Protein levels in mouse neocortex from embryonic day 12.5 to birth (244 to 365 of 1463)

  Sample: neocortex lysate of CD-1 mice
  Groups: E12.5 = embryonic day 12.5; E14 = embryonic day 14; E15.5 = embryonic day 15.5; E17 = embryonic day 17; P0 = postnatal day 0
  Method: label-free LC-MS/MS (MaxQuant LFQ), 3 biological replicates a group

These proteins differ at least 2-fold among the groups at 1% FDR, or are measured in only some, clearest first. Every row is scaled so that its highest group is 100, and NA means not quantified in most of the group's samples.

  Nagk – N-acetyl-D-glucosamine kinase | E12.5 = 24, E14 = 22, E15.5 = 65, E17 = 65, P0 = 100
  Tyms – Thymidylate synthase | E12.5 = 100, E14 = 79, E15.5 = 29, E17 = 21, P0 = NA
  Pbdc1 – Protein PBDC1 | E12.5 = 100, E14 = 61, E15.5 = 19, E17 = 21, P0 = 13
  Tjp1 – Tight junction protein 1 | E12.5 = 100, E14 = 86, E15.5 = 42, E17 = 34, P0 = 24
  Hdac1 – Histone deacetylase 1 | E12.5 = 92, E14 = 100, E15.5 = 44, E17 = 56, P0 = 24
  Gins3 – DNA replication complex GINS protein PSF3 | E12.5 = 100, E14 = 71, E15.5 = 66, E17 = 46, P0 = 16
  Farp1 – FERM, ARHGEF and pleckstrin domain-containing protein 1 | E12.5 = 25, E14 = 31, E15.5 = 54, E17 = 57, P0 = 100
  Arl8a – ADP-ribosylation factor-like protein 8A | E12.5 = 22, E14 = 16, E15.5 = 55, E17 = 71, P0 = 100
  Cltb – Clathrin light chain B | E12.5 = 14, E14 = 17, E15.5 = 44, E17 = 56, P0 = 100
  Pak5 – Serine/threonine-protein kinase PAK 5 | E12.5 = 19, E14 = 19, E15.5 = 68, E17 = 82, P0 = 100
  Dlg2 – Disks large homolog 2 | E12.5 = NA, E14 = 15, E15.5 = 52, E17 = 63, P0 = 100
  Aldh16a1 – Aldehyde dehydrogenase family 16 member A1 | E12.5 = 100, E14 = 73, E15.5 = 49, E17 = 42, P0 = 19
  Homer1 – Homer protein homolog 1 | E12.5 = 20, E14 = 26, E15.5 = 60, E17 = 54, P0 = 100
  Nudt5 – ADP-sugar pyrophosphatase | E12.5 = 100, E14 = 85, E15.5 = 40, E17 = 31, P0 = 16
  Itga6 – Integrin alpha-6 | E12.5 = 100, E14 = 93, E15.5 = 56, E17 = 59, P0 = 19
  Arl6ip5 – PRA1 family protein 3 | E12.5 = 17, E14 = 17, E15.5 = 58, E17 = 80, P0 = 100
  Pdcd4 – Programmed cell death protein 4 | E12.5 = 86, E14 = 100, E15.5 = 49, E17 = 35, P0 = 21
  Jakmip1 – Janus kinase and microtubule interacting protein 1 | E12.5 = 10, E14 = 8, E15.5 = 100, E17 = 39, P0 = 59
  Ahnak – AHNAK nucleoprotein | E12.5 = 100, E14 = 59, E15.5 = 9, E17 = 6, P0 = 8
  Gemin4 – Gem (Nuclear organelle) associated protein 4 | E12.5 = 100, E14 = 82, E15.5 = 37, E17 = 25, P0 = 15
  Coro1a – Coronin-1A | E12.5 = 14, E14 = 31, E15.5 = 68, E17 = 75, P0 = 100
  Dock3 – Dedicator of cyto-kinesis 3 | E12.5 = 16, E14 = 19, E15.5 = 55, E17 = 72, P0 = 100
  Samhd1 – Deoxynucleoside triphosphate triphosphohydrolase SAMHD1 | E12.5 = 100, E14 = 92, E15.5 = 46, E17 = 38, P0 = 19
  Atp6v0a1 – V-type proton ATPase 116 kDa subunit a 1 | E12.5 = 23, E14 = 25, E15.5 = 51, E17 = 62, P0 = 100
  Paics – Bifunctional phosphoribosylaminoimidazole carboxylase/phosphoribosylaminoimidazole succinocarboxamide synthetase | E12.5 = 100, E14 = 87, E15.5 = 49, E17 = 40, P0 = 30
  Kalrn – Kalirin | E12.5 = 25, E14 = 37, E15.5 = 96, E17 = 100, P0 = 73
  Stmn2 – Stathmin-2 | E12.5 = 16, E14 = 20, E15.5 = 43, E17 = 44, P0 = 100
  Rufy3 – Protein RUFY3 | E12.5 = 23, E14 = 33, E15.5 = 67, E17 = 76, P0 = 100
  Sugp2 – SURP and G-patch domain-containing protein 2 | E12.5 = 20, E14 = 25, E15.5 = 36, E17 = 48, P0 = 100
  Tln1 – Talin-1 | E12.5 = 82, E14 = 100, E15.5 = 31, E17 = 35, P0 = 21
  Ppp3ca – Protein phosphatase 3 catalytic subunit alpha | E12.5 = 22, E14 = 29, E15.5 = 53, E17 = 60, P0 = 100
  Gtpbp4 – GTP-binding protein 4 | E12.5 = 100, E14 = 66, E15.5 = 30, E17 = 11, P0 = 10
  Dpp6 – A-type potassium channel modulatory protein DPP6 | E12.5 = NA, E14 = NA, E15.5 = 10, E17 = 25, P0 = 100
  Gpc4 – Glypican-4 | E12.5 = 97, E14 = 100, E15.5 = 51, E17 = 45, P0 = 21
  Rpa3 – Replication protein A 14 kDa subunit | E12.5 = 96, E14 = 100, E15.5 = 65, E17 = 53, P0 = 15
  Palm – Paralemmin-1 | E12.5 = 18, E14 = 29, E15.5 = 58, E17 = 70, P0 = 100
  Cald1 – Caldesmon 1 | E12.5 = 100, E14 = 88, E15.5 = 46, E17 = 23, P0 = 20
  Nova2 – RNA-binding protein Nova-2 | E12.5 = 29, E14 = 32, E15.5 = 73, E17 = 78, P0 = 100
  Crym – Ketimine reductase mu-crystallin | E12.5 = 21, E14 = 23, E15.5 = 38, E17 = 48, P0 = 100
  Rsl1d1 – Ribosomal L1 domain-containing protein 1 | E12.5 = 77, E14 = 100, E15.5 = 10, E17 = 31, P0 = NA
  Cdk4 – Cyclin-dependent kinase 4 | E12.5 = 100, E14 = 86, E15.5 = 41, E17 = 32, P0 = 20
  Fyn – Tyrosine-protein kinase Fyn | E12.5 = 13, E14 = 16, E15.5 = 37, E17 = 68, P0 = 100
  Pde2a – cGMP-dependent 3',5'-cyclic phosphodiesterase | E12.5 = 20, E14 = 25, E15.5 = 32, E17 = 40, P0 = 100
  Inppl1 – Phosphatidylinositol 3,4,5-trisphosphate 5-phosphatase 2 | E12.5 = 100, E14 = 88, E15.5 = 39, E17 = 36, P0 = 17
  Mapre2 – Microtubule-associated protein RP/EB family member 2 | E12.5 = 22, E14 = 25, E15.5 = 48, E17 = 74, P0 = 100
  Khdrbs2 – KH domain-containing, RNA-binding, signal transduction-associated protein 2 | E12.5 = 25, E14 = 37, E15.5 = 90, E17 = 92, P0 = 100
  Dgke – Diacylglycerol kinase epsilon | E12.5 = 20, E14 = 29, E15.5 = 73, E17 = 98, P0 = 100
  Evi5l – Ecotropic viral integration site 5 like | E12.5 = 18, E14 = 16, E15.5 = 57, E17 = 63, P0 = 100
  Rcc2 – Protein RCC2 | E12.5 = 100, E14 = 99, E15.5 = 88, E17 = 69, P0 = 20
  Igf2bp2 – Insulin-like growth factor 2 mRNA-binding protein 2 | E12.5 = 86, E14 = 100, E15.5 = 48, E17 = 47, P0 = 18
  Tpm4 – Tropomyosin alpha-4 chain | E12.5 = 52, E14 = 100, E15.5 = 40, E17 = 16, P0 = 13
  Clic4 – Chloride intracellular channel protein 4 | E12.5 = 100, E14 = 88, E15.5 = 58, E17 = 47, P0 = 27
  Ppm1e – Protein phosphatase 1E | E12.5 = 22, E14 = 36, E15.5 = 100, E17 = 89, P0 = 89
  Mapre3 – Microtubule-associated protein RP/EB family member 3 | E12.5 = 20, E14 = 23, E15.5 = 51, E17 = 81, P0 = 100
  Madd – MAP kinase-activating death domain protein | E12.5 = 20, E14 = 30, E15.5 = 63, E17 = 65, P0 = 100
  Gldc – Glycine dehydrogenase (decarboxylating), mitochondrial | E12.5 = 100, E14 = 99, E15.5 = 23, E17 = 16, P0 = NA
  Septin5 – Septin-5 | E12.5 = 23, E14 = 39, E15.5 = 64, E17 = 92, P0 = 100
  Ptbp1 – Polypyrimidine tract-binding protein 1 | E12.5 = 100, E14 = 92, E15.5 = 58, E17 = 49, P0 = 27
  Mtcl3 – Microtubule cross-linking factor 3 | E12.5 = 29, E14 = 38, E15.5 = 76, E17 = 90, P0 = 100
  Arl15 – ADP-ribosylation factor-like protein 15 | E12.5 = 25, E14 = 29, E15.5 = 56, E17 = 72, P0 = 100
  Iqgap1 – Ras GTPase-activating-like protein IQGAP1 | E12.5 = 84, E14 = 100, E15.5 = 50, E17 = 36, P0 = 16
  Syngap1 – Ras/Rap GTPase-activating protein SynGAP | E12.5 = NA, E14 = 18, E15.5 = 27, E17 = 38, P0 = 100
  Dnm1 – Dynamin-1 | E12.5 = 17, E14 = 16, E15.5 = 31, E17 = 34, P0 = 100
  Wdr47 – WD repeat-containing protein 47 | E12.5 = 19, E14 = 23, E15.5 = 56, E17 = 58, P0 = 100
  Pard3 – Partitioning defective 3 homolog | E12.5 = 100, E14 = 75, E15.5 = 22, E17 = 21, P0 = NA
  Dcaf8 – DDB1- and CUL4-associated factor 8 | E12.5 = 100, E14 = 81, E15.5 = 51, E17 = 43, P0 = 22
  Zc2hc1a – Zinc finger C2HC domain-containing protein 1A | E12.5 = 22, E14 = 40, E15.5 = 78, E17 = 72, P0 = 100
  Flot2 – Flotillin-2 | E12.5 = 15, E14 = 33, E15.5 = 70, E17 = 90, P0 = 100
  Kidins220 – Kinase D-interacting substrate of 220 kDa | E12.5 = 24, E14 = 42, E15.5 = 81, E17 = 94, P0 = 100
  Gsta4 – Glutathione S-transferase A4 | E12.5 = 100, E14 = 91, E15.5 = 62, E17 = 52, P0 = 26
  Lrrc4b – Leucine-rich repeat-containing protein 4B | E12.5 = 22, E14 = 34, E15.5 = 75, E17 = 66, P0 = 100
  Pitpnm1 – Membrane-associated phosphatidylinositol transfer protein 1 | E12.5 = NA, E14 = NA, E15.5 = 16, E17 = 31, P0 = 100
  Cst3 – Cystatin-C | E12.5 = 14, E14 = 18, E15.5 = 33, E17 = 35, P0 = 100
  Gas7 – Growth arrest-specific protein 7 | E12.5 = NA, E14 = 18, E15.5 = 35, E17 = 50, P0 = 100
  Tubb4b – Tubulin beta-4B chain | E12.5 = 24, E14 = 36, E15.5 = 66, E17 = 69, P0 = 100
  Pik3r1 – Phosphatidylinositol 3-kinase regulatory subunit alpha | E12.5 = 20, E14 = 19, E15.5 = 45, E17 = 75, P0 = 100
  Fga – Fibrinogen alpha chain | E12.5 = 27, E14 = 28, E15.5 = 22, E17 = 28, P0 = 100
  Ehbp1 – EH domain-binding protein 1 | E12.5 = 21, E14 = 28, E15.5 = 80, E17 = 92, P0 = 100
  Pold1 – DNA polymerase delta catalytic subunit | E12.5 = 100, E14 = 77, E15.5 = 35, E17 = 43, P0 = 11
  Arhgap33 – Rho GTPase-activating protein 33 | E12.5 = 22, E14 = 30, E15.5 = 48, E17 = 56, P0 = 100
  Cdk2 – Cyclin-dependent kinase 2 | E12.5 = 100, E14 = 84, E15.5 = 32, E17 = 19, P0 = 13
  Afap1 – Actin filament-associated protein 1 | E12.5 = 23, E14 = 15, E15.5 = 64, E17 = 81, P0 = 100
  Supt16h – FACT complex subunit SPT16 | E12.5 = 100, E14 = 98, E15.5 = 50, E17 = 43, P0 = 22
  Camk2g – Calcium/calmodulin-dependent protein kinase type II subunit gamma | E12.5 = 26, E14 = 34, E15.5 = 61, E17 = 73, P0 = 100
  Gpm6b – Neuronal membrane glycoprotein M6-b | E12.5 = 25, E14 = 39, E15.5 = 80, E17 = 73, P0 = 100
  Gdpd1 – Lysophospholipase D GDPD1 | E12.5 = 28, E14 = 29, E15.5 = 69, E17 = 97, P0 = 100
  Atm – Serine-protein kinase ATM | E12.5 = 96, E14 = 100, E15.5 = 69, E17 = 52, P0 = 20
  Podxl2 – Podocalyxin-like protein 2 | E12.5 = 14, E14 = 23, E15.5 = 48, E17 = 52, P0 = 100
  Msh2 – DNA mismatch repair protein Msh2 | E12.5 = 100, E14 = 83, E15.5 = 51, E17 = 50, P0 = 15
  Pmf1 – Polyamine-modulated factor 1 | E12.5 = 100, E14 = 70, E15.5 = 34, E17 = 24, P0 = NA
  Gng2 – Guanine nucleotide-binding protein G(I)/G(S)/G(O) subunit gamma-2 | E12.5 = 18, E14 = 38, E15.5 = 76, E17 = 56, P0 = 100
  Nacad – NAC-alpha domain-containing protein 1 | E12.5 = 23, E14 = 63, E15.5 = 86, E17 = 81, P0 = 100
  Slc1a2 – Excitatory amino acid transporter 2 | E12.5 = NA, E14 = NA, E15.5 = 25, E17 = 19, P0 = 100
  Fen1 – Flap endonuclease 1 | E12.5 = 100, E14 = 96, E15.5 = 56, E17 = 48, P0 = 28
  Stmn1 – Stathmin | E12.5 = 30, E14 = 43, E15.5 = 65, E17 = 70, P0 = 100
  Gatad2a – Transcriptional repressor p66 alpha | E12.5 = 100, E14 = 84, E15.5 = 44, E17 = 37, P0 = 18
  Timeless – Protein timeless homolog | E12.5 = 100, E14 = 78, E15.5 = 30, E17 = 24, P0 = NA
  Ipo11 – Importin-11 | E12.5 = 100, E14 = 72, E15.5 = 27, E17 = 33, P0 = 24
  Trim9 – E3 ubiquitin-protein ligase TRIM9 | E12.5 = 18, E14 = 22, E15.5 = 51, E17 = 71, P0 = 100
  Cip2a – Protein CIP2A | E12.5 = 100, E14 = 69, E15.5 = 29, E17 = 25, P0 = 11
  Gnaz – Guanine nucleotide-binding protein G(z) subunit alpha | E12.5 = NA, E14 = NA, E15.5 = 21, E17 = 31, P0 = 100
  Shroom2 – Protein Shroom2 | E12.5 = 13, E14 = 13, E15.5 = 37, E17 = 37, P0 = 100
  Nes – Nestin | E12.5 = 100, E14 = 98, E15.5 = 59, E17 = 49, P0 = 28
  Daam1 – Disheveled-associated activator of morphogenesis 1 | E12.5 = 11, E14 = 18, E15.5 = 50, E17 = 88, P0 = 100
  Hsdl1 – Inactive hydroxysteroid dehydrogenase-like protein 1 | E12.5 = 25, E14 = 29, E15.5 = 80, E17 = 82, P0 = 100
  Dhx57 – Putative ATP-dependent RNA helicase DHX57 | E12.5 = 25, E14 = 40, E15.5 = 78, E17 = 84, P0 = 100
  Impdh2 – Inosine-5'-monophosphate dehydrogenase 2 | E12.5 = 100, E14 = 88, E15.5 = 52, E17 = 44, P0 = 26
  Clcn3 – H(+)/Cl(-) exchange transporter 3 | E12.5 = 25, E14 = 24, E15.5 = 62, E17 = 68, P0 = 100
  Cttnbp2 – Cortactin-binding protein 2 | E12.5 = 19, E14 = 47, E15.5 = 100, E17 = 94, P0 = 92
  Ppp2r5b – Serine/threonine-protein phosphatase 2A 56 kDa regulatory subunit beta isoform | E12.5 = 24, E14 = 31, E15.5 = 55, E17 = 61, P0 = 100
  Kiaa1549 – UPF0606 protein KIAA1549 | E12.5 = 16, E14 = 25, E15.5 = 64, E17 = 45, P0 = 100
  Cacna2d3 – Voltage-dependent calcium channel subunit alpha-2/delta-3 | E12.5 = NA, E14 = 17, E15.5 = 61, E17 = 60, P0 = 100
  Rbpj – Recombining binding protein suppressor of hairless | E12.5 = 100, E14 = 76, E15.5 = 47, E17 = 43, P0 = 17
  Smarca5 – SWI/SNF-related matrix-associated actin-dependent regulator of chromatin subfamily A member 5 | E12.5 = 100, E14 = 84, E15.5 = 58, E17 = 71, P0 = 17
  Ap3b1 – AP-3 complex subunit beta-1 | E12.5 = 100, E14 = 100, E15.5 = 51, E17 = 54, P0 = 27
  Swap70 – Switch-associated protein 70 | E12.5 = 100, E14 = 91, E15.5 = 46, E17 = 39, P0 = 25
  Eef1a2 – Elongation factor 1-alpha 2 | E12.5 = NA, E14 = 16, E15.5 = 32, E17 = 64, P0 = 100
  Pole3 – DNA polymerase epsilon subunit 3 | E12.5 = 100, E14 = 85, E15.5 = 54, E17 = 30, P0 = 20
  Ctnna1 – Catenin alpha-1 | E12.5 = 100, E14 = 79, E15.5 = 53, E17 = 38, P0 = 27
  Mcam – Cell surface glycoprotein MUC18 | E12.5 = 100, E14 = 84, E15.5 = 52, E17 = 49, P0 = 16
  Wdr7 – WD repeat-containing protein 7 | E12.5 = 24, E14 = 35, E15.5 = 66, E17 = 88, P0 = 100
  Nid2 – Nidogen-2 | E12.5 = 100, E14 = 95, E15.5 = 13, E17 = 24, P0 = 19